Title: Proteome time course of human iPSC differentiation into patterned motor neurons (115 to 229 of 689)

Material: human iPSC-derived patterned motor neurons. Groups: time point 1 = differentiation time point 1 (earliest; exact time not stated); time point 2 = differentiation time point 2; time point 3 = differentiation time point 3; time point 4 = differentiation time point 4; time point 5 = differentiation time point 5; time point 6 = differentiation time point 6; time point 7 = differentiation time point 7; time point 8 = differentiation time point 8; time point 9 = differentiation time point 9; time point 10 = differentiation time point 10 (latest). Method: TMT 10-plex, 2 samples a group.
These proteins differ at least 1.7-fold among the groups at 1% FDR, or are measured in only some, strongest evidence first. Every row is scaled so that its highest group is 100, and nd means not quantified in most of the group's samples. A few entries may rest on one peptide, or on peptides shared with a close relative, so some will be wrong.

gene,time point 1,time point 2,time point 3,time point 4,time point 5,time point 6,time point 7,time point 8,time point 9,time point 10
S100A11,100,47,36,19,16,19,17,16,18,16
MAP1A,18,28,48,68,100,68,77,86,75,85
CGN,100,47,34,24,18,33,33,37,32,32
AASS,100,45,33,26,25,23,24,23,24,22
MACROH2A2,22,24,47,63,75,84,96,94,100,90
GPC2,16,18,27,48,100,42,58,80,81,93
CORO1A,27,18,24,27,45,46,65,71,96,100
YBX3,100,14,19,10,10,12,20,16,14,15
GPHN,17,30,49,52,67,58,62,87,80,100
SCRN1,31,31,21,32,68,67,82,80,90,100
SLC7A5,100,23,16,11,14,8,8,15,12,23
EPHB2,21,17,30,46,62,61,71,72,89,100
STX7,28,21,32,36,58,53,59,77,83,100
TUBB2B,26,21,26,33,59,50,69,82,79,100
COTL1,32,26,56,85,100,88,78,71,74,71
SPTBN2,26,30,44,62,81,84,88,95,92,100
KLC1,25,32,32,48,73,87,93,90,100,94
TMSB15A,16,21,35,71,98,100,80,70,91,79
FAU,84,100,59,51,42,34,30,31,26,25
CLU,38,50,100,58,59,22,25,21,21,20
ELOVL5,13,37,68,84,64,100,82,88,88,73
RPS25,100,92,58,50,50,33,30,31,25,25
NNT,24,23,46,48,61,54,62,71,87,100
SNCB,37,21,17,18,35,38,54,71,93,100
VANGL2,25,28,41,81,96,65,76,80,95,100
CKB,29,30,30,71,100,76,75,60,59,58
PGM1,100,33,31,31,33,25,25,26,27,27
NRCAM,17,19,100,87,72,41,70,92,81,97
ACYP1,24,31,39,58,77,83,95,89,92,100
XPR1,26,21,36,36,52,42,61,70,97,100
HMGA1,63,100,56,46,38,34,28,37,20,23
WASF1,17,17,38,50,73,56,65,91,95,100
ADI1,100,50,73,63,50,40,30,30,23,28
MYO5A,20,20,26,27,46,45,62,66,88,100
MPP2,23,25,43,70,85,73,76,90,100,97
WDR47,19,18,26,38,40,66,76,81,100,100
SS18L1,17,18,17,40,66,86,78,77,100,62
CKS1B,100,73,58,39,22,34,21,23,23,23
CRIP2,14,21,19,26,60,46,68,67,100,93
EZR,100,68,45,52,54,35,29,30,25,25
NSF,27,32,48,57,76,59,63,74,85,100
ITFG1,13,22,29,32,50,51,55,77,89,100
NAXD,23,25,43,39,47,78,79,100,96,99
ZNF512,23,30,55,55,66,80,90,96,95,100
SSBP3,15,42,48,73,75,96,100,63,87,49
PRDX6,100,52,51,50,44,40,34,33,33,28
TRIO,20,26,33,43,62,64,72,88,86,100
GJA1,80,100,51,26,19,20,22,17,21,19
RPL12,85,100,64,53,50,38,31,29,28,28
MAP1LC3B2,29,21,31,39,69,60,61,82,89,100
DDAH2,24,23,38,65,95,80,82,100,85,100
IDH2,27,27,58,80,100,74,66,68,66,71
KIF21A,16,28,32,46,68,74,89,80,100,89
PLEKHA6,18,18,32,74,100,85,75,97,76,87
LDHA,100,31,24,16,15,21,17,18,17,17
RAB3A,22,17,21,23,48,42,45,72,74,100
PDXP,15,30,37,53,78,66,68,68,94,100
MCM3,69,100,76,61,35,39,33,29,28,27
RPL6,100,72,50,42,40,24,23,26,20,23
ALDH1A1,11,14,56,37,28,39,65,91,82,100
HMGN2,15,62,52,89,70,100,63,58,42,43
VGF,15,100,27,25,27,46,55,55,61,91
DPYSL3,28,24,25,28,47,55,72,75,99,100
TMPRSS13,24,35,38,34,31,84,80,100,81,91
CBR1,100,62,33,29,34,36,28,30,28,31
MT-CO2,100,19,30,24,24,21,19,18,18,17
F11R,100,63,40,20,15,23,29,26,37,28
CELSR2,19,27,54,74,62,56,65,91,100,77
BASP1,26,18,17,30,62,53,68,74,76,100
AGAP3,25,24,39,41,62,72,80,75,100,90
PTMS,25,20,32,53,66,89,100,71,65,69
CTBP1,26,33,48,76,86,95,89,85,100,82
SARM1,19,27,37,47,69,62,72,93,84,100
GNAS,39,29,56,68,100,74,84,82,98,86
ARF3,100,24,48,40,37,33,35,41,40,42
SESTD1,19,25,53,63,82,61,76,70,100,80
NHERF1,90,100,58,39,30,40,39,33,33,30
APOE,92,100,100,42,33,29,33,29,27,27
ANXA4,17,27,43,26,19,29,46,100,71,74
H1-10,23,40,47,91,100,100,94,76,61,55
DHFR,53,100,84,46,31,31,34,27,25,23
PAFAH1B3,30,27,36,43,64,59,61,80,91,100
NOB1,100,84,69,42,32,32,29,27,28,28
AIF1L,100,45,49,43,27,24,26,21,17,15
CEP170,26,32,36,55,75,75,89,97,96,100
THY1,100,33,31,18,15,17,19,19,19,21
MARCKS,36,24,43,76,98,74,85,88,89,100
RPS7,81,100,72,50,41,38,41,36,33,31
RPS18,100,88,57,46,46,36,34,28,31,27
CADPS,18,18,20,33,66,60,66,78,73,100
FLNC,21,41,38,51,66,100,92,83,66,60
RPL13A,90,100,65,63,52,37,33,35,31,31
CDC123,100,44,37,28,23,19,21,20,19,21
MED18,16,85,90,100,81,66,70,59,54,63
CFL2,21,37,48,69,99,60,68,92,72,100
DPPA4,100,90,49,30,24,30,28,27,23,21
LSAMP,14,14,22,57,89,22,52,50,81,100
PCNA,100,98,96,74,42,42,36,34,31,31
STMN1,30,24,40,81,100,86,98,80,75,77
SYNJ1,19,48,44,57,76,75,74,76,83,100
SV2A,21,35,32,34,38,53,71,80,100,94
ELAVL4,19,21,34,45,81,98,77,89,98,100
CTSC,100,65,53,28,28,26,24,28,23,26
SRCIN1,24,31,28,50,80,97,94,93,97,100
ZNF703,20,36,78,76,65,100,95,94,75,88
RPL9,75,100,74,60,57,36,35,32,32,28
GSK3B,17,20,41,36,46,56,66,76,77,100
TRIM36,17,29,37,57,95,86,100,94,96,92
RPS10,89,100,79,57,54,45,42,35,37,32
IMPA1,32,29,41,55,87,87,91,91,100,99
CAP2,27,34,36,46,66,69,85,90,100,95
SERBP1,100,48,45,36,29,29,33,28,26,26
PIP4K2A,21,34,41,54,94,67,71,72,95,100
VCL,100,65,46,36,33,37,37,39,35,36
MAP7,100,46,47,33,23,31,29,33,33,33